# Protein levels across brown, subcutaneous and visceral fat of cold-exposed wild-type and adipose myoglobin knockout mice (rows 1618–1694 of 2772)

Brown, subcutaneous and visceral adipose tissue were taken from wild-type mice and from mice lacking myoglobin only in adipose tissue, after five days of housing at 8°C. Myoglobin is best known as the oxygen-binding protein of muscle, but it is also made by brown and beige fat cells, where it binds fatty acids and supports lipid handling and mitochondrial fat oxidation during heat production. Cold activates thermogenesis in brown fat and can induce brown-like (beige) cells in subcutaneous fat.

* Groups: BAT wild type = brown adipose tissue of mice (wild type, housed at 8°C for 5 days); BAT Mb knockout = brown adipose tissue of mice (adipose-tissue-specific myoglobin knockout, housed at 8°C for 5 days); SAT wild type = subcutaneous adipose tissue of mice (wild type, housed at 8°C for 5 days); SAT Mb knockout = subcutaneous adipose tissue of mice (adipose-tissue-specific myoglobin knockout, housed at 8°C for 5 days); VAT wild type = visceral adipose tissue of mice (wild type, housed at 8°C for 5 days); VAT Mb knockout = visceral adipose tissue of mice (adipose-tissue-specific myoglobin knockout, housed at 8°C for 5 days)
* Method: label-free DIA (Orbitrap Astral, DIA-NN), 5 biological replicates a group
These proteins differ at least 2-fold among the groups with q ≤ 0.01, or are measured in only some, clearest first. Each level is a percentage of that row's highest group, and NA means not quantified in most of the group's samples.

* Coq8b Atypical kinase COQ8B, mitochondrial | BAT wild type = 97, BAT Mb knockout = 100, SAT wild type = 53, SAT Mb knockout = 33, VAT wild type = 41, VAT Mb knockout = 37
* Rgl3 Ral guanine nucleotide dissociation stimulator-like 3 | BAT wild type = 100, BAT Mb knockout = 100, SAT wild type = 56, SAT Mb knockout = 49, VAT wild type = 41, VAT Mb knockout = 37
* Tmod2 Tropomodulin-2 | BAT wild type = 41, BAT Mb knockout = 27, SAT wild type = 64, SAT Mb knockout = 100, VAT wild type = 75, VAT Mb knockout = 80
* Cfd Complement factor D | BAT wild type = 34, BAT Mb knockout = 21, SAT wild type = 100, SAT Mb knockout = 75, VAT wild type = 71, VAT Mb knockout = 42
* Dpagt1 UDP-N-acetylglucosamine--dolichyl-phosphate N-acetylglucosaminephosphotransferase | BAT wild type = 28, BAT Mb knockout = 37, SAT wild type = 100, SAT Mb knockout = 81, VAT wild type = 68, VAT Mb knockout = 91
* Kank2 KN motif and ankyrin repeat domain-containing protein 2 | BAT wild type = 47, BAT Mb knockout = 52, SAT wild type = 100, SAT Mb knockout = 91, VAT wild type = 78, VAT Mb knockout = 87
* Rxrg Retinoic acid receptor RXR-gamma | BAT wild type = 75, BAT Mb knockout = 100, SAT wild type = 54, SAT Mb knockout = 37, VAT wild type = 28, VAT Mb knockout = 24
* Kctd12 BTB/POZ domain-containing protein KCTD12 | BAT wild type = 100, BAT Mb knockout = 91, SAT wild type = 46, SAT Mb knockout = 44, VAT wild type = 41, VAT Mb knockout = 42
* Uba5 Ubiquitin-like modifier-activating enzyme 5 | BAT wild type = 41, BAT Mb knockout = 46, SAT wild type = 78, SAT Mb knockout = 80, VAT wild type = 100, VAT Mb knockout = 97
* C4b Complement C4-B | BAT wild type = 38, BAT Mb knockout = 37, SAT wild type = 100, SAT Mb knockout = 84, VAT wild type = 71, VAT Mb knockout = 87
* Mid2 Probable E3 ubiquitin-protein ligase MID2 | BAT wild type = 42, BAT Mb knockout = 48, SAT wild type = 95, SAT Mb knockout = 100, VAT wild type = 92, VAT Mb knockout = 99
* Rbp1 Retinol-binding protein 1 | BAT wild type = 25, BAT Mb knockout = 19, SAT wild type = 37, SAT Mb knockout = 59, VAT wild type = 100, VAT Mb knockout = 66
* Elmo2 Engulfment and cell motility protein 2 | BAT wild type = 33, BAT Mb knockout = 32, SAT wild type = 76, SAT Mb knockout = 82, VAT wild type = 89, VAT Mb knockout = 100
* Tsnax Translin-associated protein X | BAT wild type = 45, BAT Mb knockout = 42, SAT wild type = 100, SAT Mb knockout = 92, VAT wild type = 91, VAT Mb knockout = 95
* Gnb2 Guanine nucleotide-binding protein G(I)/G(S)/G(T) subunit beta-2 | BAT wild type = 42, BAT Mb knockout = 42, SAT wild type = 100, SAT Mb knockout = 77, VAT wild type = 76, VAT Mb knockout = 73
* Nudcd3 NudC domain-containing protein 3 | BAT wild type = 100, BAT Mb knockout = 86, SAT wild type = 39, SAT Mb knockout = 40, VAT wild type = 60, VAT Mb knockout = 49
* Flot1 Flotillin-1 | BAT wild type = 42, BAT Mb knockout = 45, SAT wild type = 100, SAT Mb knockout = 85, VAT wild type = 72, VAT Mb knockout = 75
* Dnajc10 DnaJ homolog subfamily C member 10 | BAT wild type = 42, BAT Mb knockout = 40, SAT wild type = 79, SAT Mb knockout = 85, VAT wild type = 100, VAT Mb knockout = 98
* Hdhd2 Haloacid dehalogenase-like hydrolase domain-containing protein 2 | BAT wild type = 100, BAT Mb knockout = 92, SAT wild type = 52, SAT Mb knockout = 41, VAT wild type = 38, VAT Mb knockout = 40
* Dnajc24 DnaJ homolog subfamily C member 24 | BAT wild type = 44, BAT Mb knockout = 33, SAT wild type = 95, SAT Mb knockout = 100, VAT wild type = 94, VAT Mb knockout = 71
* Lrrc8c Volume-regulated anion channel subunit LRRC8C | BAT wild type = 95, BAT Mb knockout = 100, SAT wild type = 56, SAT Mb knockout = 53, VAT wild type = 46, VAT Mb knockout = 37
* Tgfbr3 Transforming growth factor beta receptor type 3 | BAT wild type = 40, BAT Mb knockout = 38, SAT wild type = 100, SAT Mb knockout = 76, VAT wild type = 63, VAT Mb knockout = 68
* Icam2 Intercellular adhesion molecule 2 | BAT wild type = 100, BAT Mb knockout = 92, SAT wild type = 61, SAT Mb knockout = 60, VAT wild type = 44, VAT Mb knockout = 44
* Abhd16a Phosphatidylserine lipase ABHD16A | BAT wild type = 46, BAT Mb knockout = 46, SAT wild type = 97, SAT Mb knockout = 100, VAT wild type = 85, VAT Mb knockout = 100
* Dpysl3 Dihydropyrimidinase-related protein 3 | BAT wild type = 56, BAT Mb knockout = 38, SAT wild type = 90, SAT Mb knockout = 100, VAT wild type = 85, VAT Mb knockout = 93
* Il3ra Interleukin-3 receptor subunit alpha | BAT wild type = 37, BAT Mb knockout = 30, SAT wild type = 94, SAT Mb knockout = 100, VAT wild type = 87, VAT Mb knockout = 90
* Specc1 Cytospin-B | BAT wild type = 27, BAT Mb knockout = 25, SAT wild type = 74, SAT Mb knockout = 80, VAT wild type = 100, VAT Mb knockout = 79
* C7 Complement component C7 | BAT wild type = 32, BAT Mb knockout = 37, SAT wild type = 79, SAT Mb knockout = 96, VAT wild type = 100, VAT Mb knockout = 92
* Ehbp1l1 EH domain-binding protein 1-like protein 1 | BAT wild type = 100, BAT Mb knockout = 98, SAT wild type = 38, SAT Mb knockout = 49, VAT wild type = 44, VAT Mb knockout = 41
* Actl6a Actin-like protein 6A | BAT wild type = 92, BAT Mb knockout = 100, SAT wild type = 47, SAT Mb knockout = 50, VAT wild type = 51, VAT Mb knockout = 48
* Trafd1 TRAF-type zinc finger domain-containing protein 1 | BAT wild type = 36, BAT Mb knockout = 45, SAT wild type = 100, SAT Mb knockout = 97, VAT wild type = 73, VAT Mb knockout = 73
* Gapdh Glyceraldehyde-3-phosphate dehydrogenase | BAT wild type = 100, BAT Mb knockout = 95, SAT wild type = 47, SAT Mb knockout = 43, VAT wild type = 46, VAT Mb knockout = 47
* Adhfe1 Hydroxyacid-oxoacid transhydrogenase, mitochondrial | BAT wild type = 100, BAT Mb knockout = 87, SAT wild type = 52, SAT Mb knockout = 44, VAT wild type = 38, VAT Mb knockout = 39
* Enpep Glutamyl aminopeptidase | BAT wild type = 29, BAT Mb knockout = 25, SAT wild type = 35, SAT Mb knockout = 37, VAT wild type = 77, VAT Mb knockout = 100
* Hoga1 4-hydroxy-2-oxoglutarate aldolase, mitochondrial | BAT wild type = 36, BAT Mb knockout = 23, SAT wild type = 82, SAT Mb knockout = 100, VAT wild type = 56, VAT Mb knockout = 43
* Cant1 Soluble calcium-activated nucleotidase 1 | BAT wild type = 43, BAT Mb knockout = 42, SAT wild type = 96, SAT Mb knockout = 97, VAT wild type = 100, VAT Mb knockout = 98
* Phyhd1 Phytanoyl-CoA dioxygenase domain-containing protein 1 | BAT wild type = 38, BAT Mb knockout = 39, SAT wild type = 100, SAT Mb knockout = 90, VAT wild type = 87, VAT Mb knockout = 79
* Cfdp1 Craniofacial development protein 1 | BAT wild type = 82, BAT Mb knockout = 100, SAT wild type = 39, SAT Mb knockout = 34, VAT wild type = 46, VAT Mb knockout = 35
* Ythdf3 YTH domain-containing family protein 3 | BAT wild type = 100, BAT Mb knockout = 84, SAT wild type = 34, SAT Mb knockout = 45, VAT wild type = 48, VAT Mb knockout = 46
* Trip12 E3 ubiquitin-protein ligase TRIP12 | BAT wild type = 49, BAT Mb knockout = 48, SAT wild type = 82, SAT Mb knockout = 89, VAT wild type = 97, VAT Mb knockout = 100
* Erlec1 Endoplasmic reticulum lectin 1 | BAT wild type = 44, BAT Mb knockout = 46, SAT wild type = 94, SAT Mb knockout = 100, VAT wild type = 84, VAT Mb knockout = 91
* Amotl2 Angiomotin-like protein 2 | BAT wild type = 41, BAT Mb knockout = 43, SAT wild type = 100, SAT Mb knockout = 92, VAT wild type = 81, VAT Mb knockout = 76
* Ifi204 Interferon-activable protein 204 | BAT wild type = 40, BAT Mb knockout = 40, SAT wild type = 66, SAT Mb knockout = 88, VAT wild type = 100, VAT Mb knockout = 87
* Smpd1 Sphingomyelin phosphodiesterase | BAT wild type = 100, BAT Mb knockout = 82, SAT wild type = 37, SAT Mb knockout = 37, VAT wild type = 44, VAT Mb knockout = 35
* Pcdh12 Protocadherin-12 | BAT wild type = 100, BAT Mb knockout = 97, SAT wild type = 30, SAT Mb knockout = 32, VAT wild type = 32, VAT Mb knockout = 21
* Plcd3 1-phosphatidylinositol 4,5-bisphosphate phosphodiesterase delta-3 | BAT wild type = 95, BAT Mb knockout = 100, SAT wild type = 65, SAT Mb knockout = 49, VAT wild type = 38, VAT Mb knockout = 38
* Vac14 Protein VAC14 homolog | BAT wild type = 46, BAT Mb knockout = 51, SAT wild type = 96, SAT Mb knockout = 93, VAT wild type = 88, VAT Mb knockout = 100
* Crip2 Cysteine-rich protein 2 | BAT wild type = 81, BAT Mb knockout = 100, SAT wild type = 28, SAT Mb knockout = 27, VAT wild type = 38, VAT Mb knockout = 40
* Alg8 Dolichyl pyrophosphate Glc1Man9GlcNAc2 alpha-1,3-glucosyltransferase | BAT wild type = 29, BAT Mb knockout = 33, SAT wild type = 89, SAT Mb knockout = 96, VAT wild type = 59, VAT Mb knockout = 100
* Upp1 Uridine phosphorylase 1 | BAT wild type = 87, BAT Mb knockout = 100, SAT wild type = 37, SAT Mb knockout = 38, VAT wild type = 37, VAT Mb knockout = 37
* Gk5 Glycerol kinase 5 | BAT wild type = 89, BAT Mb knockout = 100, SAT wild type = 44, SAT Mb knockout = 33, VAT wild type = 40, VAT Mb knockout = 43
* Themis2 Protein THEMIS2 | BAT wild type = 40, BAT Mb knockout = 44, SAT wild type = 77, SAT Mb knockout = 89, VAT wild type = 100, VAT Mb knockout = 95
* Sgta Small glutamine-rich tetratricopeptide repeat-containing protein alpha | BAT wild type = 77, BAT Mb knockout = 100, SAT wild type = 23, SAT Mb knockout = 21, VAT wild type = 46, VAT Mb knockout = 24
* Pfas Phosphoribosylformylglycinamidine synthase | BAT wild type = 94, BAT Mb knockout = 100, SAT wild type = 48, SAT Mb knockout = 50, VAT wild type = 51, VAT Mb knockout = 48
* Psmb10 Proteasome subunit beta type-10 | BAT wild type = 45, BAT Mb knockout = 45, SAT wild type = 98, SAT Mb knockout = 100, VAT wild type = 87, VAT Mb knockout = 80
* Mfsd10 Major facilitator superfamily domain-containing protein 10 | BAT wild type = 42, BAT Mb knockout = 43, SAT wild type = 94, SAT Mb knockout = 91, VAT wild type = 94, VAT Mb knockout = 100
* Gna11 Guanine nucleotide-binding protein subunit alpha-11 | BAT wild type = 44, BAT Mb knockout = 40, SAT wild type = 100, SAT Mb knockout = 87, VAT wild type = 77, VAT Mb knockout = 81
* Pi16 Peptidase inhibitor 16 | BAT wild type = 30, BAT Mb knockout = 27, SAT wild type = 100, SAT Mb knockout = 66, VAT wild type = 32, VAT Mb knockout = 22
* Naa30 N-alpha-acetyltransferase 30 | BAT wild type = 100, BAT Mb knockout = 83, SAT wild type = 50, SAT Mb knockout = 48, VAT wild type = 48, VAT Mb knockout = 36
* Irgq Immunity-related GTPase family Q protein | BAT wild type = 38, BAT Mb knockout = 36, SAT wild type = 82, SAT Mb knockout = 100, VAT wild type = 83, VAT Mb knockout = 76
* Selenbp2 Selenium-binding protein 2 | BAT wild type = 42, BAT Mb knockout = 33, SAT wild type = 100, SAT Mb knockout = 75, VAT wild type = 71, VAT Mb knockout = 64
* Pdia4 Protein disulfide-isomerase A4 | BAT wild type = 43, BAT Mb knockout = 40, SAT wild type = 83, SAT Mb knockout = 73, VAT wild type = 100, VAT Mb knockout = 96
* Q3UE31 Uncharacterized protein KIAA0930 homolog | BAT wild type = 100, BAT Mb knockout = 98, SAT wild type = 28, SAT Mb knockout = 32, VAT wild type = 59, VAT Mb knockout = 51
* Ovca2 Esterase OVCA2 | BAT wild type = 36, BAT Mb knockout = 33, SAT wild type = 95, SAT Mb knockout = 100, VAT wild type = 65, VAT Mb knockout = 81
* Naa35 N-alpha-acetyltransferase 35, NatC auxiliary subunit | BAT wild type = 98, BAT Mb knockout = 100, SAT wild type = 46, SAT Mb knockout = 44, VAT wild type = 42, VAT Mb knockout = 49
* Naa25 N-alpha-acetyltransferase 25, NatB auxiliary subunit | BAT wild type = 99, BAT Mb knockout = 100, SAT wild type = 50, SAT Mb knockout = 47, VAT wild type = 44, VAT Mb knockout = 43
* Bltp2 Bridge-like lipid transfer protein family member 2 | BAT wild type = 50, BAT Mb knockout = 48, SAT wild type = 98, SAT Mb knockout = 99, VAT wild type = 97, VAT Mb knockout = 100
* Pomgnt2 Protein O-linked-mannose beta-1,4-N-acetylglucosaminyltransferase 2 | BAT wild type = 45, BAT Mb knockout = 38, SAT wild type = 100, SAT Mb knockout = 89, VAT wild type = 74, VAT Mb knockout = 85
* Fcsk L-fucose kinase | BAT wild type = 45, BAT Mb knockout = 50, SAT wild type = 98, SAT Mb knockout = 100, VAT wild type = 67, VAT Mb knockout = 80
* Rusc1 AP-4 complex accessory subunit RUSC1 | BAT wild type = 100, BAT Mb knockout = 91, SAT wild type = 27, SAT Mb knockout = 40, VAT wild type = 31, VAT Mb knockout = 30
* Mfn1 Mitofusin-1 | BAT wild type = 94, BAT Mb knockout = 100, SAT wild type = 49, SAT Mb knockout = 53, VAT wild type = 47, VAT Mb knockout = 50
* Wdr20 WD repeat-containing protein 20 | BAT wild type = 100, BAT Mb knockout = 95, SAT wild type = 49, SAT Mb knockout = 41, VAT wild type = 38, VAT Mb knockout = 40
* Pgp Glycerol-3-phosphate phosphatase | BAT wild type = 100, BAT Mb knockout = 94, SAT wild type = 59, SAT Mb knockout = 50, VAT wild type = 41, VAT Mb knockout = 45
* Nrp1 Neuropilin-1 | BAT wild type = 100, BAT Mb knockout = 99, SAT wild type = 54, SAT Mb knockout = 51, VAT wild type = 53, VAT Mb knockout = 47
* Aldoa Fructose-bisphosphate aldolase A | BAT wild type = 100, BAT Mb knockout = 95, SAT wild type = 46, SAT Mb knockout = 45, VAT wild type = 44, VAT Mb knockout = 46
* Shroom4 Protein Shroom4 | BAT wild type = 83, BAT Mb knockout = 100, SAT wild type = 47, SAT Mb knockout = 42, VAT wild type = 42, VAT Mb knockout = 37
* Ppip5k2 Inositol hexakisphosphate and diphosphoinositol-pentakisphosphate kinase 2 | BAT wild type = 45, BAT Mb knockout = 43, SAT wild type = 100, SAT Mb knockout = 93, VAT wild type = 89, VAT Mb knockout = 95